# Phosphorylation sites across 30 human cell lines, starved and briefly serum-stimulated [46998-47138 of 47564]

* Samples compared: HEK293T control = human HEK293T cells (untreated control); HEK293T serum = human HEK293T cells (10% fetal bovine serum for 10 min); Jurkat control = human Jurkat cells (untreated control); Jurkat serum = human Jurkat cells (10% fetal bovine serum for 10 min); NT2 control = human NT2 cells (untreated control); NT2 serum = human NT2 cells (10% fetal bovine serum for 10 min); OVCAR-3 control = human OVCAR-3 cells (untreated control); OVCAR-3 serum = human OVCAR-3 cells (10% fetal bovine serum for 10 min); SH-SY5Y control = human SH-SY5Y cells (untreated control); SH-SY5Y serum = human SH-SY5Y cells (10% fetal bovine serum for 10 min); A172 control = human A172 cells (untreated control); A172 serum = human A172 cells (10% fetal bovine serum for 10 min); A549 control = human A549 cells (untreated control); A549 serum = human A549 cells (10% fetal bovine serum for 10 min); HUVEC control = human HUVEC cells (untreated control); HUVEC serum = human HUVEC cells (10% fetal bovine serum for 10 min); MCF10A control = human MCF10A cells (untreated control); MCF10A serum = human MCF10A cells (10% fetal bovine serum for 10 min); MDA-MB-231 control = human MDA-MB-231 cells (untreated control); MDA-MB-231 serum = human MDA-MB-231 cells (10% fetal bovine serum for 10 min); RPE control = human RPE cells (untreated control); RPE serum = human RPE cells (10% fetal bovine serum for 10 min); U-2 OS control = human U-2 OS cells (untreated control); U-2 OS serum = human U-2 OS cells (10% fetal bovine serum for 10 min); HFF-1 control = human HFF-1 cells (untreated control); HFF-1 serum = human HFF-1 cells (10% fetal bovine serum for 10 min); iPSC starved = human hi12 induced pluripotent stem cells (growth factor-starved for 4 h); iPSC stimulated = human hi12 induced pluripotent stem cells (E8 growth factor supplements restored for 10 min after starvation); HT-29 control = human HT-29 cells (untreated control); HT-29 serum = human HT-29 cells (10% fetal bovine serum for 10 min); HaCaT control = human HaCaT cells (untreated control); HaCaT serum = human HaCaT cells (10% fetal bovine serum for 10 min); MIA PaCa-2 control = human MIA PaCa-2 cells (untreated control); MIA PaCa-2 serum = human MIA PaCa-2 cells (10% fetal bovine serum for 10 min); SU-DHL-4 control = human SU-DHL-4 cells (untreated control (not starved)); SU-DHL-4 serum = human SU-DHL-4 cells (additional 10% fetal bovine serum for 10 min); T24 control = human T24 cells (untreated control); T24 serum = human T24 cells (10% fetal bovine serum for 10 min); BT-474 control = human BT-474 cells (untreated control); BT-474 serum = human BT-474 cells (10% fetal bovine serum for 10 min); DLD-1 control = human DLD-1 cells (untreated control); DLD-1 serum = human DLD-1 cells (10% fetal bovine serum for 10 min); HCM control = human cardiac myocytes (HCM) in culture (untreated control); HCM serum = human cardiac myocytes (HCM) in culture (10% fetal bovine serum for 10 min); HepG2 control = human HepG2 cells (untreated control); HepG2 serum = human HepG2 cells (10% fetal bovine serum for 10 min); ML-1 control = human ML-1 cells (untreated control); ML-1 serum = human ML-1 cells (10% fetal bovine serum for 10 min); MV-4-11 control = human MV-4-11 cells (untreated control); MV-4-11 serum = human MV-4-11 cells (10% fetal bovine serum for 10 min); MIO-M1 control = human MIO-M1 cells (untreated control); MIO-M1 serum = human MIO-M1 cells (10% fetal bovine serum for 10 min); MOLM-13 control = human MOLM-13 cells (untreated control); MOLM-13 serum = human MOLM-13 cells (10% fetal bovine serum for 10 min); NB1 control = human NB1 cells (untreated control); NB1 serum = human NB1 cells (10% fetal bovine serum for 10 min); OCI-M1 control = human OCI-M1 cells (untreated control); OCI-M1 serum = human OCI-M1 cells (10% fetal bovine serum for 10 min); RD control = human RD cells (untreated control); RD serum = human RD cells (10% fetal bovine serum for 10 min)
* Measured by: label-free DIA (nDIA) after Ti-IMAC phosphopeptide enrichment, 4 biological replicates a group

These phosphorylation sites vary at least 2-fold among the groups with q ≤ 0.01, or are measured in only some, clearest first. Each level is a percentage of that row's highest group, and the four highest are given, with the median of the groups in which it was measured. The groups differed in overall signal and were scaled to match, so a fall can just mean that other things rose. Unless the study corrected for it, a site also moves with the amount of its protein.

| gene name | site | protein id | protein name | levels |
| --- | --- | --- | --- | --- |
| CRACR2A | S35 | Q9BSW2 | EF-hand calcium-binding domain-containing protein 4B | HT-29 control (100), HT-29 serum (94), MOLM-13 control (88), HCM control (82), median of 8 (61) |
| IK | T273 | Q13123 | Protein Red | HT-29 serum (100), HT-29 control (25) |
| GFPT1 | S340 | Q06210 | Glutamine--fructose-6-phosphate aminotransferase [isomerizing] 1 | HepG2 control (100), HepG2 serum (29) |
| SALL4 | T541 | Q9UJQ4 | Sal-like protein 4 | iPSC stimulated (100), iPSC starved (98), NT2 control (57), NT2 serum (48) |
| GAS2L1 | T321 | Q99501 | GAS2-like protein 1 | MDA-MB-231 serum (100), MDA-MB-231 control (64), U-2 OS serum (62), U-2 OS control (57), median of 8 (53) |
| GPR87 | S337 | Q9BY21 | G-protein coupled receptor 87 | MCF10A control (100), HaCaT serum (88), HaCaT control (65), MCF10A serum (49), median of 6 (49) |
| TNIK | T643 | Q9UKE5 | TRAF2 and NCK-interacting protein kinase | NB1 serum (100), NB1 control (36) |
| NCOR1 | S1381 | O75376 | Nuclear receptor corepressor 1 | A549 control (100), A549 serum (76), HT-29 serum (50), HT-29 control (28) |
| GOLGA8R | S371 | I6L899 | Golgin subfamily A member 8R | ML-1 serum (100), ML-1 control (31) |
| HSP90B1 | T450 | P14625 | Endoplasmin | MOLM-13 serum (100), MOLM-13 control (90), ML-1 control (49), ML-1 serum (28) |
| CASKIN1 | S772 | Q8WXD9 | Caskin-1 | SH-SY5Y serum (100), SH-SY5Y control (33) |
| LPP | T179 | Q93052 | Lipoma-preferred partner | HCM control (100), HCM serum (43), ML-1 serum (29), ML-1 control (24) |
| WDR36 | S361 | Q8NI36 | WD repeat-containing protein 36 | MOLM-13 serum (100), MOLM-13 control (26) |
| UBASH3B | T23 | Q8TF42 | Ubiquitin-associated and SH3 domain-containing protein B | T24 control (100), T24 serum (62), MDA-MB-231 control (39), MDA-MB-231 serum (31) |
| KDF1 | T349 | Q8NAX2 | Keratinocyte differentiation factor 1 | MCF10A control (100), MCF10A serum (25) |
| E2F3 | S166 | O00716 | Transcription factor E2F3 | OVCAR-3 serum (100), OVCAR-3 control (84), T24 control (36), T24 serum (23) |
| LTB4R | S310 | Q15722 | Leukotriene B4 receptor 1 | MCF10A control (100), MCF10A serum (34) |
| SALL4 | S576 | Q9UJQ4 | Sal-like protein 4 | iPSC starved (100), iPSC stimulated (97), NT2 control (48), NT2 serum (46) |
| TNS2 | S552 | Q63HR2 | Tensin-2 | MIO-M1 control (100), MIO-M1 serum (75), RD control (69), RD serum (58), median of 8 (55) |
| MTHFS | S97 | P49914 | 5-formyltetrahydrofolate cyclo-ligase | MOLM-13 control (100), MOLM-13 serum (84), ML-1 control (66), ML-1 serum (25) |
| ZNF462 | S1451 | Q96JM2 | Zinc finger protein 462 | iPSC stimulated (100), iPSC starved (27) |
| PRPSAP2 | S233 | O60256 | Phosphoribosyl pyrophosphate synthase-associated protein 2 | NB1 serum (100), NB1 control (64), MDA-MB-231 serum (34), MDA-MB-231 control (27) |
| FBRS | T284 | Q9HAH7 | Probable fibrosin-1 | SH-SY5Y control (100), SH-SY5Y serum (85), HEK293T control (73), HEK293T serum (26) |
| SLITRK5 | S873 | O94991 | SLIT and NTRK-like protein 5 | OVCAR-3 serum (100), OVCAR-3 control (27) |
| SRCIN1 | S431 | Q9C0H9 | SRC kinase signaling inhibitor 1 | BT-474 control (100), BT-474 serum (31) |
| AMOT | S126 | Q4VCS5 | Angiomotin | HEK293T control (100), HEK293T serum (27) |
| RAD21 | S449 | O60216 | Double-strand-break repair protein rad21 homolog | SH-SY5Y serum (100), SH-SY5Y control (27) |
| PLCG1 | S1236 | P19174 | 1-phosphatidylinositol 4,5-bisphosphate phosphodiesterase gamma-1 | Jurkat control (100), Jurkat serum (29) |
| STRA6 | S262 | Q9BX79 | Receptor for retinol uptake STRA6 | NB1 control (100), NB1 serum (96), ML-1 control (45), ML-1 serum (29) |
| ABCA2 | S958 | Q9BZC7 | ATP-binding cassette sub-family A member 2 | MOLM-13 serum (100), MOLM-13 control (95), ML-1 serum (39), ML-1 control (32) |
| FCHO1 | S587 | O14526 | F-BAR domain only protein 1 | MV-4-11 serum (100), MV-4-11 control (96), Jurkat control (67), Jurkat serum (52), median of 6 (52) |
| HTT | T486 | P42858 | Huntingtin | NB1 control (100), NB1 serum (71), SH-SY5Y serum (59), SH-SY5Y control (55), median of 6 (55) |
| USP7 | S1026 | Q93009 | Ubiquitin carboxyl-terminal hydrolase 7 | OCI-M1 serum (100), OCI-M1 control (92), BT-474 control (86), Jurkat control (68), median of 8 (63) |
| KIAA1217 | Y837 | Q5T5P2 | Sickle tail protein homolog | MCF10A serum (100), MCF10A control (91), BT-474 serum (33), BT-474 control (26) |
| SIK1B | S649 | A0A0B4J2F2 |  | RPE control (100), RPE serum (32) |
| SETD2 | S2060 | Q9BYW2 | Histone-lysine N-methyltransferase SETD2 | SH-SY5Y control (100), HEK293T control (73), SH-SY5Y serum (53), Jurkat serum (45), median of 12 (43) |
| RPA1 | T191 | P27694 | Replication protein A 70 kDa DNA-binding subunit | T24 control (100), Jurkat control (94), HEK293T control (79), OCI-M1 control (75), median of 16 (58) |
| POLL | T164 | Q9UGP5 | DNA polymerase lambda | OCI-M1 control (100), OCI-M1 serum (24) |
| POMGNT1 | S7 | Q8WZA1 | Protein O-linked-mannose beta-1,2-N-acetylglucosaminyltransferase 1 | T24 control (100), OVCAR-3 serum (89), ML-1 serum (84), OVCAR-3 control (80), median of 16 (59) |
| GARRE1 | T953 | O15063 | Granule associated Rac and RHOG effector protein 1 | HUVEC control (100), HUVEC serum (27) |
| BAZ2A | T688 | Q9UIF9 | Bromodomain adjacent to zinc finger domain protein 2A | iPSC stimulated (100), iPSC starved (27) |
| ITPRID2 | S1044 | P28290 | Protein ITPRID2 | ML-1 control (100), ML-1 serum (79), RPE control (63), RPE serum (26) |
| CCT4 | S170 | P50991 | T-complex protein 1 subunit delta | MOLM-13 serum (100), MOLM-13 control (24) |
| UBAP1 | T131 | Q9NZ09 | Ubiquitin-associated protein 1 | OVCAR-3 control (100), OVCAR-3 serum (30) |
| HK1 | S449 | P19367 | Hexokinase-1 | RPE control (100), HCM serum (81), RPE serum (38), HCM control (24) |
| ZNF320 | Y80 | A2RRD8 | Zinc finger protein 320 | OCI-M1 control (100), RD control (42), RD serum (39), OCI-M1 serum (28) |
| NCAPG | Y929 | Q9BPX3 | Condensin complex subunit 3 | SU-DHL-4 control (100), SU-DHL-4 serum (94), MV-4-11 control (69), MV-4-11 serum (67), median of 6 (67) |
| PPFIA2 | T743 | O75334 | Liprin-alpha-2 | NB1 control (100), MIO-M1 control (46), NB1 serum (38), MIO-M1 serum (33) |
| KALRN | S1753 | O60229 | Kalirin | ML-1 serum (100), ML-1 control (36) |
| C9orf78 | Y147 | Q9NZ63 | Splicing factor C9orf78 | MOLM-13 control (100), MV-4-11 control (94), MOLM-13 serum (89), OCI-M1 serum (81), median of 10 (73) |
| CHD3 | S989 | Q12873 | Chromodomain-helicase-DNA-binding protein 3 | SU-DHL-4 control (100), SU-DHL-4 serum (79), MOLM-13 serum (43), MOLM-13 control (37) |
| SPTAN1 | T2095 | Q13813 | Spectrin alpha chain, non-erythrocytic 1 | HCM control (100), HCM serum (27) |
| CLVS1 | S329 | Q8IUQ0 | Clavesin-1 | SU-DHL-4 control (100), SU-DHL-4 serum (91), SH-SY5Y serum (49), SH-SY5Y control (37) |
| FLG | S3448 | P20930 | Filaggrin | OVCAR-3 serum (100), OVCAR-3 control (39) |
| MAP2 | S1727 | P11137 | Microtubule-associated protein 2 | ML-1 control (100), SH-SY5Y control (59), ML-1 serum (53), SH-SY5Y serum (25) |
| PRRC2B | S406 | Q5JSZ5 | Protein PRRC2B | HUVEC control (100), NT2 serum (81), HUVEC serum (39), NT2 control (25) |
| SRRM1 | S294 and/or T296 | Q8IYB3 | Serine/arginine repetitive matrix protein 1 | RPE control (100), A172 control (83), SU-DHL-4 control (71), A172 serum (62), median of 6 (62) |
| MAP2 | S913 | P11137 | Microtubule-associated protein 2 | NB1 control (100), RD control (99), RD serum (85), NB1 serum (71), median of 6 (71) |
| RPL3 | S350 | P39023 | Large ribosomal subunit protein uL3 | SU-DHL-4 control (100), SU-DHL-4 serum (62), OCI-M1 serum (41), OCI-M1 control (29) |
| RAPGEF6 | S1384 | Q8TEU7 | Rap guanine nucleotide exchange factor 6 | Jurkat serum (100), SU-DHL-4 serum (73), Jurkat control (62), SU-DHL-4 control (27) |
| HRC | S75 | P23327 | Sarcoplasmic reticulum histidine-rich calcium-binding protein | RD serum (100), RD control (32) |
| STRBP | S341 | Q96SI9 | Spermatid perinuclear RNA-binding protein | SU-DHL-4 serum (100), BT-474 serum (93), BT-474 control (86), SU-DHL-4 control (50), median of 6 (50) |
| RNF26 | S299 | Q9BY78 | E3 ubiquitin-protein ligase RNF26 | HepG2 control (100), HEK293T control (60), HEK293T serum (60), HepG2 serum (50), median of 8 (50) |
| BRSK1 | Y15 | Q8TDC3 | Serine/threonine-protein kinase BRSK1 | NB1 control (100), NB1 serum (86), SH-SY5Y serum (45), SH-SY5Y control (36) |
| OSBPL5 | T743 | Q9H0X9 | Oxysterol-binding protein-related protein 5 | HCM serum (100), HCM control (25) |
| RCHY1 | S257 | Q96PM5 | RING finger and CHY zinc finger domain-containing protein 1 | ML-1 control (100), ML-1 serum (79), MCF10A control (71), MCF10A serum (43), median of 6 (43) |
| DDX3Y | S70 | O15523 | ATP-dependent RNA helicase DDX3Y | T24 control (100), T24 serum (97), BT-474 control (86), HEK293T control (80), median of 10 (55) |
| NCL | T587 | P19338 | Nucleolin | HaCaT serum (100), MIA PaCa-2 serum (59), MIA PaCa-2 control (50), HaCaT control (26) |
| LMOD1 | S44 | P29536 | Leiomodin-1 | HFF-1 serum (100), HFF-1 control (26) |
| CNR2 | S335 | P34972 | Cannabinoid receptor 2 | SU-DHL-4 serum (100), SU-DHL-4 control (25) |
| ULK1 | S518 | O75385 | Serine/threonine-protein kinase ULK1 | A172 serum (100), Jurkat serum (38), Jurkat control (36), A172 control (27) |
| TSEN54 | S93 | Q7Z6J9 | tRNA-splicing endonuclease subunit Sen54 | Jurkat serum (100), SU-DHL-4 serum (78), SU-DHL-4 control (75), Jurkat control (65), median of 8 (48) |
| KIF21B | S1285 | O75037 | Kinesin-like protein KIF21B | MOLM-13 serum (100), Jurkat control (95), Jurkat serum (84), MOLM-13 control (84), median of 8 (74) |
| ZFYVE27 | S9 | Q5T4F4 | Protrudin | Jurkat serum (100), Jurkat control (93), HT-29 control (50), HT-29 serum (35) |
| SRCIN1 | S496 | Q9C0H9 | SRC kinase signaling inhibitor 1 | BT-474 control (100), BT-474 serum (38) |
| RACK1 | S242 | P63244 | Small ribosomal subunit protein RACK1 | MOLM-13 control (100), OCI-M1 control (75), MOLM-13 serum (74), OCI-M1 serum (60), median of 6 (60) |
| DMXL1 | S2417 | Q9Y485 | DmX-like protein 1 | HCM control (100), HCM serum (26) |
| MOB1B | S23 | Q7L9L4 | MOB kinase activator 1B | HFF-1 serum (100), OCI-M1 control (33), OCI-M1 serum (32), HFF-1 control (26) |
| SETD5 | T546 | Q9C0A6 | Histone-lysine N-methyltransferase SETD5 | NT2 control (100), NT2 serum (28) |
| HPS3 | Y904 | Q969F9 | BLOC-2 complex member HPS3 | HepG2 serum (100), HepG2 control (27) |
| GPR22 | T415 | Q99680 | G-protein coupled receptor 22 | U-2 OS control (100), U-2 OS serum (80), T24 control (52), NB1 serum (40), median of 6 (40) |
| PTPN23 | S1620 | Q9H3S7 | Tyrosine-protein phosphatase non-receptor type 23 | MCF10A serum (100), MCF10A control (28) |
| PHLDB1 | S291 | Q86UU1 | Pleckstrin homology-like domain family B member 1 | HCM serum (100), HCM control (30) |
| NUSAP1 | T309 | Q9BXS6 | Nucleolar and spindle-associated protein 1 | HepG2 control (100), HepG2 serum (29) |
| CDK5R1 | T138 | Q15078 | Cyclin-dependent kinase 5 activator 1 | NB1 control (100), SH-SY5Y serum (78), NB1 serum (51), SH-SY5Y control (25) |
| ITSN2 | S957 | Q9NZM3 | Intersectin-2 | HepG2 control (100), HepG2 serum (93), DLD-1 serum (83), MV-4-11 control (73), median of 8 (68) |
| CAVIN4 | S19 | Q5BKX8 | Caveolae-associated protein 4 | RD serum (100), RD control (25) |
| PCBP2 | S107 | Q15366 | Poly(rC)-binding protein 2 | HT-29 control (100), HT-29 serum (26) |
| UAP1L1 | S407 | Q3KQV9 | UDP-N-acetylhexosamine pyrophosphorylase-like protein 1 | MOLM-13 serum (100), MOLM-13 control (90), SU-DHL-4 serum (61), SU-DHL-4 control (54), median of 6 (54) |
| SLC15A2 | S28 | Q16348 | Solute carrier family 15 member 2 | OVCAR-3 control (100), MCF10A control (93), NT2 serum (68), NT2 control (47), median of 8 (43) |
| RNF213 | S3453 | Q63HN8 | E3 ubiquitin-protein ligase RNF213 | ML-1 control (100), ML-1 serum (28) |
| SPRR2D | S60 | P22532 | Small proline-rich protein 2D | MCF10A control (100), MCF10A serum (35) |
| TIMM44 | S61 | O43615 | Mitochondrial import inner membrane translocase subunit TIM44 | Jurkat serum (100), MOLM-13 serum (96), MOLM-13 control (92), Jurkat control (28) |
| NEFL | S44 | P07196 | Neurofilament light polypeptide | NB1 control (100), NB1 serum (77), HaCaT serum (37), HaCaT control (28) |
| NASP | S229 | P49321 | Nuclear autoantigenic sperm protein | U-2 OS serum (100), U-2 OS control (27) |
| KCNK3 | S369 | O14649 | Potassium channel subfamily K member 3 | ML-1 control (100), ML-1 serum (28) |
| RPS11 | S114 | P62280 | Small ribosomal subunit protein uS17 | OCI-M1 serum (100), MOLM-13 serum (70), MV-4-11 serum (63), MOLM-13 control (57), median of 6 (57) |
| ZNF146 | S207 | Q15072 | Zinc finger protein OZF | OCI-M1 control (100), OCI-M1 serum (80), MOLM-13 control (59), MOLM-13 serum (39), median of 6 (39) |
| LCP1 | S170 | P13796 | Plastin-2 | SU-DHL-4 serum (100), SU-DHL-4 control (78), Jurkat serum (70), Jurkat control (59), median of 6 (59) |
| MVB12B | T230 | Q9H7P6 | Multivesicular body subunit 12B | HepG2 control (100), HepG2 serum (88), HUVEC serum (85), HUVEC control (67), median of 6 (67) |
| MICAL1 | T912 | Q8TDZ2 | [F-actin]-monooxygenase MICAL1 | iPSC starved (100), MOLM-13 serum (54), iPSC stimulated (36), MOLM-13 control (27) |
| FMNL1 | T203 | O95466 | Formin-like protein 1 | MDA-MB-231 control (100), MDA-MB-231 serum (29) |
| USP14 | S430 | P54578 | Ubiquitin carboxyl-terminal hydrolase 14 | OVCAR-3 serum (100), OVCAR-3 control (27) |
| TAF1C | S711 | Q15572 | TATA box-binding protein-associated factor RNA polymerase I subunit C | HepG2 control (100), HepG2 serum (83), RD serum (48), RD control (47), median of 6 (47) |
| SLK | T814 | Q9H2G2 | STE20-like serine/threonine-protein kinase | DLD-1 control (100), DLD-1 serum (90), RD control (81), RD serum (64), median of 6 (64) |
| IFITM10 | S69 | A6NMD0 | Interferon-induced transmembrane protein 10 | RPE serum (100), RPE control (97), MIO-M1 control (52), MIO-M1 serum (36) |
| USH1C | S219 | Q9Y6N9 | Harmonin | A549 control (100), A549 serum (87), HT-29 control (45), HT-29 serum (44) |
| CHD3 | S1528 | Q12873 | Chromodomain-helicase-DNA-binding protein 3 | RD control (100), RD serum (91), BT-474 control (71), BT-474 serum (53), median of 6 (53) |
| FRMD3 | S511 | A2A2Y4 | FERM domain-containing protein 3 | HepG2 serum (100), HepG2 control (72), ML-1 control (34), ML-1 serum (27) |
| SHANK3 | S810 | Q9BYB0 | SH3 and multiple ankyrin repeat domains protein 3 | HUVEC serum (100), HUVEC control (30) |
| KDM3B | S1418 | Q7LBC6 | Lysine-specific demethylase 3B | HaCaT serum (100), HaCaT control (85), NT2 control (51), NT2 serum (26) |
| RPS6KB2 | S468 | Q9UBS0 | Ribosomal protein S6 kinase beta-2 | BT-474 control (100), OCI-M1 control (80), OCI-M1 serum (78), HaCaT control (57), median of 6 (57) |
| SF3B1 | S190 | O75533 | Splicing factor 3B subunit 1 | MIA PaCa-2 control (100), T24 control (64), T24 serum (43), MIA PaCa-2 serum (27) |
| FBRS | T246 | Q9HAH7 | Probable fibrosin-1 | HEK293T control (100), SH-SY5Y control (78), SH-SY5Y serum (42), HEK293T serum (26) |
| ADAR | T811 | P55265 | Double-stranded RNA-specific adenosine deaminase | MOLM-13 serum (100), MOLM-13 control (28) |
| SRGAP3 | S497 | O43295 | SLIT-ROBO Rho GTPase-activating protein 3 | MCF10A serum (100), OVCAR-3 control (80), OVCAR-3 serum (62), ML-1 serum (44), median of 6 (44) |
| STIM2 | S563 | Q9P246 | Stromal interaction molecule 2 | SU-DHL-4 serum (100), SU-DHL-4 control (28) |
| PGLS | S46 | O95336 | 6-phosphogluconolactonase | T24 serum (100), T24 control (100), OVCAR-3 control (72), OVCAR-3 serum (33) |
| BSN | Y1419 | Q9UPA5 | Protein bassoon | NB1 control (100), NB1 serum (40) |
| CHD3 | S1529 | Q12873 | Chromodomain-helicase-DNA-binding protein 3 | RD control (100), RD serum (91), BT-474 control (73), BT-474 serum (54), median of 6 (54) |
| SPAG5 | S353 | Q96R06 | Sperm-associated antigen 5 | SH-SY5Y control (100), BT-474 control (98), OVCAR-3 serum (86), RD control (80), median of 12 (66) |
| BCAS1 | S330 | O75363 | Breast carcinoma-amplified sequence 1 | HT-29 serum (100), HT-29 control (65), BT-474 serum (36), BT-474 control (32) |
| PKP2 | T267 | Q99959 | Plakophilin-2 | HaCaT serum (100), DLD-1 control (83), DLD-1 serum (72), HaCaT control (54), median of 6 (54) |
| BMP2K | S928 | Q9NSY1 | BMP-2-inducible protein kinase | HFF-1 serum (100), HFF-1 control (27) |
| LIPE | S830 | Q05469 | Hormone-sensitive lipase | HT-29 control (100), HT-29 serum (26) |
| EXOC6B | S262 | Q9Y2D4 | Exocyst complex component 6B | U-2 OS serum (100), U-2 OS control (30) |
| ARHGEF5 | T1121 | Q12774 | Rho guanine nucleotide exchange factor 5 | BT-474 control (100), BT-474 serum (73), OVCAR-3 control (54), OVCAR-3 serum (34) |
| TP63 | S612 | Q9H3D4 | Tumor protein 63 | MCF10A serum (100), MCF10A control (87), HaCaT serum (42), HaCaT control (27) |
| CTNND2 | T457 | Q9UQB3 | Catenin delta-2 | BT-474 serum (100), BT-474 control (39) |
| ENTREP3 | S581 | P81408 | Protein ENTREP3 | HEK293T serum (100), HEK293T control (74), SH-SY5Y serum (49), SH-SY5Y control (27) |
| MYNN | S584 | Q9NPC7 | Myoneurin | BT-474 serum (100), BT-474 control (88), iPSC stimulated (74), U-2 OS control (50), median of 6 (50) |
| PRR14L | S334 | Q5THK1 | Protein PRR14L | OVCAR-3 serum (100), Jurkat control (86), Jurkat serum (86), OVCAR-3 control (81), median of 8 (80) |
| PKN2 | S183 | Q16513 | Serine/threonine-protein kinase N2 | A172 serum (100), A172 control (28) |
| HSPA12B | S17 | Q96MM6 | Heat shock 70 kDa protein 12B | HUVEC control (100), HUVEC serum (32) |
| ZSCAN10 | S296 | Q96SZ4 | Zinc finger and SCAN domain-containing protein 10 | iPSC starved (100), iPSC stimulated (96), NT2 serum (58), NT2 control (50) |
| FSTL1 | S166 | Q12841 | Follistatin-related protein 1 | HFF-1 control (100), HFF-1 serum (33) |
| DENR | S20 | O43583 | Density-regulated protein | OVCAR-3 serum (100), OVCAR-3 control (97), ML-1 serum (54), ML-1 control (28) |
| IL17RA | Y533 | Q96F46 | Interleukin-17 receptor A | MOLM-13 control (100), MOLM-13 serum (71), MV-4-11 serum (42), MV-4-11 control (28) |
| CYP4Z1 | S201 | Q86W10 | Cytochrome P450 4Z1 | DLD-1 control (100), DLD-1 serum (82), BT-474 control (42), NB1 control (31), median of 6 (31) |
| ADGRL2 | Y1433 | O95490 | Adhesion G protein-coupled receptor L2 | HCM serum (100), HCM control (33) |
| OGFR | S55 | Q9NZT2 | Opioid growth factor receptor | SU-DHL-4 serum (100), SU-DHL-4 control (95), MV-4-11 serum (49), OVCAR-3 serum (46), median of 6 (46) |